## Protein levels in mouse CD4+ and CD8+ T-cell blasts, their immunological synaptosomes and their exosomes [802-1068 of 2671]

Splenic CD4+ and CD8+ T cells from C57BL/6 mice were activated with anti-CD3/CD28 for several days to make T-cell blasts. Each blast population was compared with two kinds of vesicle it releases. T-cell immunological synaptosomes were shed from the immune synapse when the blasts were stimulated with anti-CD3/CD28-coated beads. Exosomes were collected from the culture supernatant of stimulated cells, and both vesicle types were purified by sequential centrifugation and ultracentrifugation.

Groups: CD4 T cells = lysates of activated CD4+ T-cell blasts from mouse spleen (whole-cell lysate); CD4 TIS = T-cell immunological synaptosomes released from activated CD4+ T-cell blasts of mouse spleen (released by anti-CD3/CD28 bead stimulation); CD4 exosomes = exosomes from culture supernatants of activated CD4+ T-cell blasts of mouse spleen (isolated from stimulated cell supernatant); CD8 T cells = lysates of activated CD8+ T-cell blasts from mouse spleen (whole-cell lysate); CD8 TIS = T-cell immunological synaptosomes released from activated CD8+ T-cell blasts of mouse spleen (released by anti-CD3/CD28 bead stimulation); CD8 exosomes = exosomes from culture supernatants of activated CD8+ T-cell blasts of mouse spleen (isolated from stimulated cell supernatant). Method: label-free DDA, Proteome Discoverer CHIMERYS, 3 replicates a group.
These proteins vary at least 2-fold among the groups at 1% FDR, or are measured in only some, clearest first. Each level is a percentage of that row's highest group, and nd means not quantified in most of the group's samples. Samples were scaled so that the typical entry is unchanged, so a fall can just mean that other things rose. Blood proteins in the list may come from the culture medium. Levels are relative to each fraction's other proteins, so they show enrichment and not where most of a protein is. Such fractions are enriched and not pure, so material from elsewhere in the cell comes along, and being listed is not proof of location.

| gene | protein name | CD4 T cells | CD4 TIS | CD4 exosomes | CD8 T cells | CD8 TIS | CD8 exosomes |
| --- | --- | --- | --- | --- | --- | --- | --- |
| Enoph1 | Enolase-phosphatase E1 | 96 | 21 | nd | 100 | 1 | 92 |
| Uba2 | SUMO-activating enzyme subunit 2 | 100 | 10 | 28 | 96 | 18 | 22 |
| Prdx3 | Thioredoxin-dependent peroxide reductase, mitochondrial | 93 | 48 | 16 | 100 | 27 | 6 |
| Lrrc32 | Transforming growth factor beta activator LRRC32 | 3 | 78 | 24 | 3 | 8 | 100 |
| Tial1 | Nucleolysin TIAR | 100 | 3 | 28 | 95 | 16 | 31 |
| Ap2m1 | AP-2 complex subunit mu | 9 | 20 | 100 | 10 | 83 | 33 |
| Atp1b1 | Sodium/potassium-transporting ATPase subunit beta-1 | 7 | 84 | 79 | 6 | 100 | 43 |
| Rnf149 | E3 ubiquitin-protein ligase RNF149 | nd | 17 | 78 | 3 | 100 | 28 |
| Pds5b | Sister chromatid cohesion protein PDS5 homolog B | 100 | 25 | 5 | 78 | 11 | 31 |
| Coro1c | Coronin-1C | 10 | 86 | 51 | 8 | 100 | 26 |
| M6pr | Cation-dependent mannose-6-phosphate receptor | 7 | 22 | 100 | 7 | 89 | 33 |
| Usp15 | Ubiquitin carboxyl-terminal hydrolase 15 | 87 | 11 | 3 | 100 | 29 | 56 |
| Dnttip2 | Deoxynucleotidyltransferase terminal-interacting protein 2 | 16 | 2 | 3 | 20 | nd | 100 |
| Nras | GTPase NRas | 5 | 100 | 5 | 5 | 9 | 89 |
| Pbrm1 | Protein polybromo-1 | 100 | 9 | 5 | 79 | 40 | 22 |
| Lrrc20 | Leucine-rich repeat-containing protein 20 | 100 | 55 | 4 | 95 | 12 | 18 |
| Ppp2ca | Serine/threonine-protein phosphatase 2A catalytic subunit alpha isoform | 70 | 12 | nd | 75 | <1 | 100 |
| Pak2 | Serine/threonine-protein kinase PAK 2 | 63 | 78 | 5 | 59 | 7 | 100 |
| Atp5mg | ATP synthase F(0) complex subunit g, mitochondrial | 100 | 16 | 14 | 85 | 15 | 6 |
| Panx1 | Pannexin-1 | 9 | 77 | 59 | 8 | 100 | 90 |
| Myo9b | Unconventional myosin-IXb | 12 | 45 | 56 | 8 | 100 | 7 |
| Raver1 | Ribonucleoprotein PTB-binding 1 | 100 | 21 | 2 | 85 | 7 | 5 |
| Rab5c | Ras-related protein Rab-5C | 13 | 100 | 96 | 13 | 80 | 90 |
| Ptprj | Receptor-type tyrosine-protein phosphatase eta | 3 | 52 | 94 | nd | 21 | 100 |
| Med17 | Mediator of RNA polymerase II transcription subunit 17 | 87 | 3 | nd | 100 | nd | 49 |
| Prkab1 | 5'-AMP-activated protein kinase subunit beta-1 | 100 | 48 | 5 | 81 | 4 | 24 |
| Nsun2 | RNA cytosine C(5)-methyltransferase NSUN2 | 88 | 6 | 16 | 100 | 48 | 19 |
| Svil | Supervillin | 30 | 100 | 3 | 28 | 16 | 27 |
| Atp6v1b2 | V-type proton ATPase subunit B, brain isoform | 10 | 22 | 100 | 13 | 74 | 21 |
| Rab7a | Ras-related protein Rab-7a | 18 | 73 | 67 | 16 | 49 | 100 |
| Rbmxl1 | RNA binding motif protein, X-linked-like-1 | 18 | 34 | 35 | 13 | 100 | 4 |
| Snrpa | U1 small nuclear ribonucleoprotein A | 100 | 9 | 87 | 89 | 14 | 20 |
| Cwf19l1 | CWF19-like protein 1 | 100 | 15 | 4 | 97 | 5 | 36 |
| Lsm3 | U6 snRNA-associated Sm-like protein LSm3 | 100 | 19 | 6 | 93 | 3 | 32 |
| Nup37 | Nucleoporin Nup37 | 7 | 44 | 68 | 7 | 100 | 12 |
| Zap70 | Tyrosine-protein kinase ZAP-70 | 17 | 100 | 36 | 18 | 83 | 24 |
| Npm1 | Nucleophosmin | 95 | 8 | 78 | 100 | 69 | 30 |
| Incenp | Inner centromere protein | 100 | nd | 7 | 81 | 8 | 14 |
| Bclaf1 | Bcl-2-associated transcription factor 1 | 100 | nd | 5 | 81 | nd | nd |
| Gtf2f1 | General transcription factor IIF subunit 1 | 38 | nd | nd | 100 | 2 | nd |
| Exosc8 | Exosome complex component RRP43 | 15 | 57 | 3 | 10 | 6 | 100 |
| Scpep1 | Retinoid-inducible serine carboxypeptidase | 92 | nd | 14 | 100 | 8 | 7 |
| Serpinf1 | Pigment epithelium-derived factor | nd | 17 | 57 | nd | 11 | 100 |
| Mat2a | S-adenosylmethionine synthase isoform type-2 | 95 | 33 | 12 | 100 | 30 | 50 |
| Arhgap30 | Rho GTPase-activating protein 30 | 6 | 100 | 11 | 5 | 74 | 14 |
| Sf3b2 | Splicing factor 3B subunit 2 | 100 | 7 | 43 | 86 | 13 | 19 |
| Khnyn | Protein KHNYN | nd | 100 | 3 | 10 | 10 | 39 |
| Prkca | Protein kinase C alpha type | 9 | 36 | 100 | 5 | 45 | 20 |
| Mov10 | Putative helicase MOV-10 | 16 | 2 | 100 | 12 | 5 | 5 |
| Dhx15 | ATP-dependent RNA helicase DHX15 | 100 | 10 | 6 | 87 | 18 | 35 |
| Get3 | ATPase GET3 | 90 | 71 | 5 | 100 | 8 | 83 |
| Snx6 | Sorting nexin-6 | 17 | 100 | 54 | 11 | 77 | 21 |
| Naa35 | N-alpha-acetyltransferase 35, NatC auxiliary subunit | nd | nd | 100 | 2 | 92 | 6 |
| Uqcrc1 | Cytochrome b-c1 complex subunit 1, mitochondrial | 89 | 22 | 65 | 100 | 99 | 12 |
| Ssu72 | RNA polymerase II subunit A C-terminal domain phosphatase SSU72 | 91 | 12 | 1 | 100 | 5 | nd |
| Sting1 | Stimulator of interferon genes protein | 100 | 19 | 4 | 91 | 15 | 39 |
| Capg | Macrophage-capping protein | 32 | 75 | 100 | 15 | 33 | 33 |
| Fcho1 | F-BAR domain only protein 1 | 1 | 17 | 100 | <1 | 24 | nd |
| Lrrc47 | Leucine-rich repeat-containing protein 47 | 99 | 47 | 17 | 100 | 9 | 36 |
| Rpa3 | Replication protein A 14 kDa subunit | 92 | nd | 6 | 100 | 9 | 34 |
| Tnfaip8l2 | Tumor necrosis factor alpha-induced protein 8-like protein 2 | 14 | 45 | 100 | 6 | 22 | 8 |
| Abca7 | ATP-binding cassette sub-family A member 7 | 12 | 100 | 28 | 8 | 86 | 18 |
| Set | Protein SET | 98 | 7 | 13 | 100 | 4 | 26 |
| Arf4 | ADP-ribosylation factor 4 | 12 | 55 | 100 | 12 | 88 | 31 |
| Gipc1 | PDZ domain-containing protein GIPC1 | 4 | 100 | 13 | 4 | 15 | 40 |
| Wars1 | Tryptophan--tRNA ligase, cytoplasmic | 85 | 61 | 7 | 100 | 9 | 86 |
| Iars2 | Isoleucine--tRNA ligase, mitochondrial | 100 | nd | nd | 73 | 3 | 4 |
| Api5 | Apoptosis inhibitor 5 | 100 | 7 | 13 | 92 | 11 | 22 |
| Slc9a9 | Sodium/hydrogen exchanger 9 | 13 | 84 | 77 | 16 | 100 | 31 |
| Xpo6 | Exportin-6 | 59 | 29 | 3 | 55 | nd | 100 |
| Akr1c13 | Aldo-keto reductase family 1 member C13 | 53 | 100 | 25 | 14 | 5 | 2 |
| Lrpprc | Leucine-rich PPR motif-containing protein, mitochondrial | 100 | 11 | 43 | 97 | 15 | 10 |
| Srrm1 | Serine/arginine repetitive matrix protein 1 | 7 | 21 | 93 | 10 | 100 | 3 |
| Spcs3 | Signal peptidase complex subunit 3 | 19 | 4 | 51 | 18 | 100 | 5 |
| Sdha | Succinate dehydrogenase [ubiquinone] flavoprotein subunit, mitochondrial | 100 | 15 | 13 | 92 | 58 | 5 |
| Traf7 | E3 ubiquitin-protein ligase TRAF7 | 5 | 38 | 100 | 7 | 46 | 26 |
| Smarcc1 | SWI/SNF complex subunit SMARCC1 | 100 | 17 | 8 | 77 | 3 | 23 |
| Riok1 | Serine/threonine-protein kinase RIO1 | 3 | 29 | 100 | 2 | 2 | 25 |
| Uevld | Ubiquitin-conjugating enzyme E2 variant 3 | nd | 29 | 100 | nd | 36 | 4 |
| Cpox | Oxygen-dependent coproporphyrinogen-III oxidase, mitochondrial | 59 | 11 | 2 | 100 | 2 | 66 |
| Twf2 | Twinfilin-2 | 15 | 100 | 49 | 10 | 83 | 25 |
| Ufl1 | E3 UFM1-protein ligase 1 | 69 | 26 | 11 | 100 | 4 | 50 |
| Dcaf13 | DDB1- and CUL4-associated factor 13 | 63 | 65 | 4 | 100 | nd | 23 |
| Top2a | DNA topoisomerase 2-alpha | 100 | 10 | 83 | 73 | 38 | 27 |
| Il3ra | Interleukin-3 receptor subunit alpha | 12 | 90 | 86 | 12 | 100 | 81 |
| P2ry14 | P2Y purinoceptor 14 | nd | 4 | 41 | nd | 100 | 26 |
| Cpm | Carboxypeptidase M | 5 | 100 | 64 | 5 | 25 | 27 |
| Skic2 | Superkiller complex protein 2 | 78 | nd | 1 | 100 | 45 | 49 |
| Slfn2 | Schlafen family member 2 | 75 | 82 | 5 | 43 | 1 | 100 |
| Nolc1 | Nucleolar and coiled-body phosphoprotein 1 | 97 | 8 | 25 | 100 | 14 | 11 |
| Dhcr7 | 7-dehydrocholesterol reductase | 13 | 77 | 57 | 10 | 100 | 12 |
| Ogdh | 2-oxoglutarate dehydrogenase complex component E1 | 99 | 14 | 92 | 100 | 45 | 7 |
| Dnaja2 | DnaJ homolog subfamily A member 2 | 10 | 17 | 100 | 10 | 33 | 30 |
| Surf6 | Surfeit locus protein 6 | 12 | 21 | 86 | 14 | 100 | 3 |
| Ankrd44 | Serine/threonine-protein phosphatase 6 regulatory ankyrin repeat subunit B | 100 | 28 | 4 | 99 | 41 | 25 |
| Ttc39b | Tetratricopeptide repeat protein 39B | 100 | 34 | 4 | 97 | 2 | 41 |
| Atp5f1a | ATP synthase F(1) complex subunit alpha, mitochondrial | 100 | 28 | 32 | 88 | 40 | 10 |
| Pdcd1 | Programmed cell death protein 1 | 3 | 27 | 7 | 9 | nd | 100 |
| Smarcd1 | SWI/SNF-related matrix-associated actin-dependent regulator of chromatin subfamily D member 1 | 10 | 71 | 100 | 8 | 66 | 25 |
| Uchl1 | Ubiquitin carboxyl-terminal hydrolase isozyme L1 | 4 | 13 | 92 | 5 | 100 | 10 |
| Rps17 | Small ribosomal subunit protein eS17 | 94 | 14 | 3 | 100 | 3 | 46 |
| Pus1 | Pseudouridylate synthase 1 homolog | 100 | 4 | 29 | 94 | 1 | nd |
| Cox6c | Cytochrome c oxidase subunit 6C | 32 | 5 | 100 | 22 | 23 | nd |
| Gsn | Gelsolin | 10 | 20 | 100 | 5 | 82 | 27 |
| Rcc2 | Protein RCC2 | 100 | 11 | 29 | 96 | 12 | 41 |
| Hnrnpd | Heterogeneous nuclear ribonucleoprotein D0 | 100 | 10 | 25 | 81 | 15 | 26 |
| Ska1 | SKA complex subunit 1 | 4 | 28 | nd | 4 | 100 | 9 |
| Erap1 | Endoplasmic reticulum aminopeptidase 1 | 7 | 100 | 48 | 7 | 60 | 24 |
| Qrich1 | Transcriptional regulator QRICH1 | 100 | 2 | nd | 85 | nd | nd |
| Arpc5 | Actin-related protein 2/3 complex subunit 5 | 11 | 100 | 54 | 10 | 88 | 24 |
| Fxr1 | RNA-binding protein FXR1 | 95 | 36 | 29 | 100 | 67 | 6 |
| Cytip | Cytohesin-interacting protein | 13 | 89 | 91 | 6 | 100 | 12 |
| Col6a1 | Collagen alpha-1(VI) chain | nd | 17 | 14 | nd | 6 | 100 |
| Uggt1 | UDP-glucose:glycoprotein glucosyltransferase 1 | 100 | 16 | 91 | 80 | 26 | 17 |
| Ndst1 | Bifunctional heparan sulfate N-deacetylase/N-sulfotransferase 1 | 76 | 10 | 100 | 34 | 12 | 17 |
| Srsf6 | Serine/arginine-rich splicing factor 6 | 57 | 8 | 100 | 50 | 17 | 25 |
| Setd3 | Actin-histidine N-methyltransferase | 100 | 15 | 8 | 98 | 3 | 75 |
| Sec61a1 | Protein transport protein Sec61 subunit alpha isoform 1 | 22 | 15 | 100 | 21 | 74 | 6 |
| Espl1 | Separin | 4 | 34 | 11 | 10 | 15 | 100 |
| Hspe1 | 10 kDa heat shock protein, mitochondrial | 97 | 9 | 15 | 100 | 33 | 18 |
| Nol9 | Polynucleotide 5'-hydroxyl-kinase NOL9 | 45 | 5 | 100 | 43 | 62 | 31 |
| Nars1 | Asparagine--tRNA ligase, cytoplasmic | 76 | 33 | 14 | 100 | 34 | 48 |
| Hnrnpf | Heterogeneous nuclear ribonucleoprotein F | 100 | 11 | 31 | 86 | 41 | 25 |
| Vps4b | Vacuolar protein sorting-associated protein 4B | 19 | 83 | 100 | 20 | 79 | 78 |
| Exosc7 | Exosome complex exonuclease RRP42 | 97 | nd | nd | 100 | 6 | 7 |
| Arhgef2 | Rho guanine nucleotide exchange factor 2 | 100 | 25 | 3 | 66 | 56 | 58 |
| Ndufs7 | NADH dehydrogenase [ubiquinone] iron-sulfur protein 7, mitochondrial | 100 | 11 | 1 | 39 | 32 | nd |
| B4galnt1 | Beta-1,4 N-acetylgalactosaminyltransferase 1 | 6 | 25 | 83 | 21 | 100 | 82 |
| Prkch | Protein kinase C eta type | 4 | 85 | 30 | 16 | 100 | 20 |
| Lrch4 | Leucine-rich repeat and calponin homology domain-containing protein 4 | 9 | 100 | 36 | 9 | 90 | 39 |
| Elp1 | Elongator complex protein 1 | 100 | 8 | 5 | 100 | 28 | 41 |
| Akr7a2 | Aflatoxin B1 aldehyde reductase member 2 | 4 | 18 | 100 | 3 | 54 | 5 |
| Grpel1 | GrpE protein homolog 1, mitochondrial | 100 | nd | 11 | 93 | 55 | 5 |
| Tdrd3 | Tudor domain-containing protein 3 | 6 | nd | nd | 100 | nd | nd |
| Dcps | m7GpppX diphosphatase | 77 | 9 | 71 | 100 | 42 | 55 |
| F2r | Proteinase-activated receptor 1 | 9 | 13 | 89 | 10 | 100 | 27 |
| Wdr43 | WD repeat-containing protein 43 | 75 | 3 | 38 | 100 | 25 | 23 |
| Trim56 | E3 ubiquitin-protein ligase TRIM56 | 38 | 100 | nd | 38 | 2 | 79 |
| Hnrnpa1 | Heterogeneous nuclear ribonucleoprotein A1 | 100 | 4 | 28 | 95 | 18 | 32 |
| Tmem185b | Transmembrane protein 185B | 8 | 21 | 64 | 6 | 100 | 6 |
| Ints1 | Integrator complex subunit 1 | 100 | 6 | 3 | 75 | 3 | 17 |
| Tars2 | Threonine--tRNA ligase, mitochondrial | 75 | 84 | 4 | 67 | 11 | 100 |
| Dis3 | Exosome complex exonuclease RRP44 | 99 | 4 | 5 | 100 | 3 | 11 |
| Mycbp2 | E3 ubiquitin-protein ligase MYCBP2 | 5 | 29 | 100 | 9 | 89 | 11 |
| Pafah1b2 | Platelet-activating factor acetylhydrolase IB subunit alpha2 | 72 | 10 | nd | 99 | 4 | 100 |
| Tecr | Very-long-chain enoyl-CoA reductase | 51 | 16 | 100 | 32 | 27 | 8 |
| Cbx5 | Chromobox protein homolog 5 | 100 | nd | 4 | 97 | 9 | 9 |
| Cherp | Calcium homeostasis endoplasmic reticulum protein | 100 | 47 | 2 | 71 | 5 | 36 |
| Ebna1bp2 | Probable rRNA-processing protein EBP2 | 83 | nd | 15 | 100 | 7 | nd |
| Glg1 | Golgi apparatus protein 1 | 8 | 19 | 100 | 8 | 84 | 20 |
| Irf4 | Interferon regulatory factor 4 | 90 | nd | nd | 100 | nd | 7 |
| Cebpz | CCAAT/enhancer-binding protein zeta | 100 | 22 | nd | 96 | 7 | 7 |
| Hsd17b12 | Very-long-chain 3-oxoacyl-CoA reductase | 39 | 7 | 100 | 40 | 48 | 31 |
| Med14 | Mediator of RNA polymerase II transcription subunit 14 | 90 | 35 | 7 | 98 | 6 | 100 |
| Csk | Tyrosine-protein kinase CSK | 19 | 100 | 26 | 17 | 58 | 23 |
| Abi3 | ABI gene family member 3 | 13 | 100 | 21 | 11 | 60 | 59 |
| Nup133 | Nuclear pore complex protein Nup133 | 96 | 5 | 5 | 100 | 6 | 16 |
| Gls | Glutaminase kidney isoform, mitochondrial | 98 | nd | nd | 100 | nd | 11 |
| Taf2 | Transcription initiation factor TFIID subunit 2 | 10 | 100 | 40 | 8 | 67 | 30 |
| Imp4 | U3 small nucleolar ribonucleoprotein protein IMP4 | 76 | nd | 4 | 100 | 9 | nd |
| Rab5a | Ras-related protein Rab-5A | 10 | 49 | 93 | 12 | 38 | 100 |
| Gstt2 | Glutathione S-transferase theta-2 | 80 | 52 | 36 | 71 | 7 | 100 |
| Pus7 | Pseudouridylate synthase 7 homolog | 95 | 22 | 8 | 100 | 19 | 29 |
| Mdh2 | Malate dehydrogenase, mitochondrial | 100 | 16 | 24 | 94 | 34 | 32 |
| Rack1 | Small ribosomal subunit protein RACK1 | 93 | 20 | 14 | 100 | 15 | 52 |
| Phf5a | PHD finger-like domain-containing protein 5A | 16 | 15 | 100 | 13 | 91 | 7 |
| Uba3 | NEDD8-activating enzyme E1 catalytic subunit | 96 | 8 | 20 | 100 | 21 | 72 |
| Apobec3 | DNA dC->dU-editing enzyme APOBEC-3 | 28 | 14 | 53 | 48 | 100 | 85 |
| Paip2b | Polyadenylate-binding protein-interacting protein 2B | 10 | 35 | 100 | 8 | 34 | 45 |
| Sae1 | SUMO-activating enzyme subunit 1 | 100 | 15 | 53 | 87 | 20 | 21 |
| Tut4 | Terminal uridylyltransferase 4 | 20 | 33 | 100 | 11 | 61 | 4 |
| Fen1 | Flap endonuclease 1 | 100 | 12 | 53 | 72 | 26 | 22 |
| Elp6 | Elongator complex protein 6 | 9 | 24 | 100 | 6 | 91 | 17 |
| Arf1 | ADP-ribosylation factor 1 | 14 | 100 | 36 | 15 | 46 | 80 |
| Coro1b | Coronin-1B | 10 | 74 | 58 | 10 | 100 | 34 |
| Aurkb | Aurora kinase B | 100 | 28 | 6 | 69 | 8 | 14 |
| Lilrb4a | Leukocyte immunoglobulin-like receptor subfamily B member 4A | 6 | 37 | 25 | 8 | 20 | 100 |
| Mpp7 | MAGUK p55 subfamily member 7 | 21 | 100 | 71 | 9 | 100 | 73 |
| Mrps30 | Large ribosomal subunit protein mL65 | 100 | 21 | 5 | 69 | 4 | nd |
| Rps15a | Small ribosomal subunit protein uS8 | 83 | 22 | 14 | 100 | 26 | 39 |
| Nup98 | Nuclear pore complex protein Nup98-Nup96 | 26 | 34 | 57 | 28 | 100 | 3 |
| FAM120A | Constitutive coactivator of PPAR-gamma-like protein 1 | 99 | 14 | 6 | 100 | 7 | 43 |
| Tnfsf4 | Tumor necrosis factor ligand superfamily member 4 | 15 | nd | 100 | 7 | 23 | 93 |
| Por | NADPH--cytochrome P450 reductase | 23 | 12 | 100 | 20 | 65 | 9 |
| Elavl1 | ELAV-like protein 1 | 100 | 6 | 17 | 82 | 15 | 33 |
| Man2a1 | Alpha-mannosidase 2 | 18 | 2 | 100 | 17 | 25 | 60 |
| Map6 | Microtubule-associated protein 6 | nd | 100 | 81 | nd | 4 | nd |
| Hyou1 | Hypoxia up-regulated protein 1 | 85 | 9 | 67 | 100 | 51 | 31 |
| Was | Actin nucleation-promoting factor WAS | 18 | 80 | 72 | 20 | 100 | 28 |
| Lamp2 | Lysosome-associated membrane glycoprotein 2 | 13 | 25 | 100 | 12 | 80 | 44 |
| Ephb2 | Ephrin type-B receptor 2 | 7 | 5 | 100 | 4 | 26 | nd |
| Nono | Non-POU domain-containing octamer-binding protein | 79 | 8 | 100 | 63 | 68 | 13 |
| P4hb | Protein disulfide-isomerase | 66 | 18 | 100 | 62 | 39 | 26 |
| Sin3a | Paired amphipathic helix protein Sin3a | 100 | nd | 28 | 86 | 4 | nd |
| Gpaa1 | GPI-anchor transamidase component GPAA1 | 4 | 14 | 81 | 4 | 100 | 7 |
| Wdr12 | Ribosome biogenesis protein WDR12 | 95 | 7 | 6 | 100 | 7 | 73 |
| Uba5 | Ubiquitin-like modifier-activating enzyme 5 | 60 | 58 | 7 | 64 | 5 | 100 |
| Stmn1 | Stathmin | 39 | 44 | 56 | 22 | 100 | 5 |
| Stk24 | Serine/threonine-protein kinase 24 | 12 | 100 | 44 | 10 | 75 | 22 |
| Eps8 | Epidermal growth factor receptor kinase substrate 8 | 11 | 100 | 46 | 8 | 87 | 11 |
| Arhgef6 | Rho guanine nucleotide exchange factor 6 | 86 | 73 | 11 | 100 | 64 | 23 |
| Irf8 | Interferon regulatory factor 8 | 65 | 4 | 19 | 51 | 100 | 30 |
| Cd80 | T-lymphocyte activation antigen CD80 | nd | 28 | 10 | 4 | nd | 100 |
| Mrfap1 | MORF4 family-associated protein 1 | 72 | nd | 5 | 100 | 4 | nd |
| Sfxn1 | Sideroflexin-1 | 88 | 40 | 24 | 100 | 49 | 7 |
| Adar | Double-stranded RNA-specific adenosine deaminase | 42 | 65 | 6 | 100 | 3 | 46 |
| Dhx34 | Probable ATP-dependent RNA helicase DHX34 | 9 | 100 | nd | 9 | nd | 29 |
| Rfc1 | Replication factor C subunit 1 | 100 | 10 | 3 | 83 | 7 | 18 |
| Hnrnpu | Heterogeneous nuclear ribonucleoprotein U | 100 | 14 | 58 | 85 | 51 | 40 |
| Rin3 | Ras and Rab interactor 3 | 8 | 100 | 95 | 11 | 48 | 65 |
| Ywhah | 14-3-3 protein eta | 18 | 69 | 71 | 17 | 100 | 33 |
| Snrpd1 | Small nuclear ribonucleoprotein Sm D1 | 100 | 26 | 14 | 95 | 37 | 43 |
| Htt | Huntingtin | 35 | nd | nd | 39 | 2 | 100 |
| Cyfip1 | Cytoplasmic FMR1-interacting protein 1 | 4 | 100 | 13 | 4 | 53 | 46 |
| Npc1 | NPC intracellular cholesterol transporter 1 | 5 | 100 | 30 | 8 | 33 | 70 |
| Dhrs13 | Dehydrogenase/reductase SDR family member 13 | 13 | 62 | 100 | 11 | 82 | 33 |
| Pkn1 | Serine/threonine-protein kinase N1 | 16 | 100 | 26 | 12 | 48 | 12 |
| Rras | Ras-related protein R-Ras | 6 | 33 | 69 | 6 | 100 | 35 |
| Spcs1 | Signal peptidase complex subunit 1 | 90 | 24 | 7 | 100 | nd | 64 |
| Abhd17a | Alpha/beta hydrolase domain-containing protein 17A | 9 | 52 | 100 | 9 | 97 | 7 |
| Ash2l | Set1/Ash2 histone methyltransferase complex subunit ASH2 | 100 | nd | nd | 100 | nd | 10 |
| Rnaseh2b | Ribonuclease H2 subunit B | 100 | nd | 10 | 74 | 5 | 29 |
| Rpl9 | Large ribosomal subunit protein uL6 | 100 | 17 | 8 | 97 | 14 | 56 |
| Txk | Tyrosine-protein kinase TXK | 20 | 73 | 100 | 19 | 81 | 6 |
| Slc25a4 | ADP/ATP translocase 1 | 100 | 42 | 15 | 85 | 27 | 16 |
| Psme3 | Proteasome activator complex subunit 3 | 87 | 10 | 11 | 100 | 4 | 55 |
| Cpsf3 | Cleavage and polyadenylation specificity factor subunit 3 | 100 | 35 | 3 | 96 | 46 | 6 |
| Cul1 | Cullin-1 | 16 | 34 | 100 | 15 | 35 | 82 |
| Sufu | Suppressor of fused homolog | 100 | 12 | 2 | 98 | 27 | 11 |
| Rbm17 | Splicing factor 45 | 100 | 15 | 12 | 92 | 1 | 44 |
| Slc30a7 | Zinc transporter 7 | 15 | 71 | 100 | 8 | 83 | 10 |
| Sumo1 | Small ubiquitin-related modifier 1 | 100 | 9 | 25 | 72 | 12 | 23 |
| Fgr | Tyrosine-protein kinase Fgr | 4 | 18 | 40 | nd | 45 | 100 |
| Rtn3 | Reticulon-3 | 37 | 69 | 4 | 31 | 3 | 100 |
| Diaph3 | Protein diaphanous homolog 3 | 10 | 73 | 91 | 9 | 100 | nd |
| Ssb | Lupus La protein homolog | 100 | 12 | 45 | 94 | 16 | 41 |
| Nck1 | SH2/SH3 adapter protein Nck1 | 7 | 100 | 17 | 5 | 57 | 17 |
| Rbm34 | RNA-binding protein 34 | 11 | 8 | 100 | 9 | 12 | 5 |
| Rfc5 | Replication factor C subunit 5 | 100 | 9 | 16 | 95 | 17 | 12 |
| Kntc1 | Kinetochore-associated protein 1 | 100 | 56 | 10 | 85 | 8 | 58 |
| Hspa1b | Heat shock 70 kDa protein 1B | 7 | 38 | 71 | 6 | 15 | 100 |
| Smad3 | Mothers against decapentaplegic homolog 3 | 77 | 68 | 72 | 58 | 5 | 100 |
| Thop1 | Thimet oligopeptidase | 69 | 7 | 16 | 100 | 8 | 93 |
| Cyth1 | Cytohesin-1 | 6 | 100 | 21 | 2 | 16 | 8 |
| Ccnb1 | G2/mitotic-specific cyclin-B1 | 30 | 100 | 2 | 25 | 43 | nd |
| Sdad1 | Protein SDA1 homolog | 98 | 35 | 4 | 100 | 7 | 28 |
| Ddx17 | Probable ATP-dependent RNA helicase DDX17 | 100 | 5 | 27 | 82 | 17 | 22 |
| Scin | Scinderin | 6 | 23 | nd | 5 | 3 | 100 |
| Pum2 | Pumilio homolog 2 | 88 | nd | 7 | 100 | nd | 31 |
| Pspc1 | Paraspeckle component 1 | 86 | 9 | 29 | 100 | 10 | 11 |
| Zmiz2 | Zinc finger MIZ domain-containing protein 2 | 6 | 21 | 44 | 6 | 100 | 9 |
| Slc7a3 | Cationic amino acid transporter 3 | 5 | 10 | 3 | 6 | 9 | 100 |
| Eif2b4 | Translation initiation factor eIF2B subunit delta | 74 | 19 | 18 | 100 | 10 | 27 |
| Rbm45 | RNA-binding protein 45 | 4 | 39 | 55 | 7 | 100 | 33 |
| Pcna | Proliferating cell nuclear antigen | 100 | 9 | 54 | 95 | 27 | 45 |
| Umps | Uridine 5'-monophosphate synthase | 97 | 19 | 12 | 100 | 35 | 34 |
| Ly6c2 | Lymphocyte antigen 6C2 | nd | nd | nd | 4 | 1 | 100 |
| Tubb4b | Tubulin beta-4B chain | 100 | 43 | 9 | 93 | 14 | 57 |
| Ganab | Neutral alpha-glucosidase AB | 100 | 12 | 40 | 98 | 34 | 21 |
| Uhrf1 | E3 ubiquitin-protein ligase UHRF1 | 97 | 17 | 4 | 100 | 13 | 38 |
| Terf2 | Telomeric repeat-binding factor 2 | 12 | 64 | 44 | 10 | 100 | 12 |
| Hnrnpk | Heterogeneous nuclear ribonucleoprotein K | 100 | 18 | 36 | 83 | 35 | 19 |
| Ccdc22 | Coiled-coil domain-containing protein 22 | nd | nd | 4 | 100 | 2 | nd |
| Tcf20 | Transcription factor 20 | 10 | 100 | nd | 8 | nd | 33 |
| Sf1 | Splicing factor 1 | 10 | 30 | 100 | 9 | 90 | 10 |
| Hspa9 | Stress-70 protein, mitochondrial | 86 | 10 | 20 | 100 | 23 | 12 |
| Usp48 | Ubiquitin carboxyl-terminal hydrolase 48 | 9 | nd | 24 | 33 | 16 | 100 |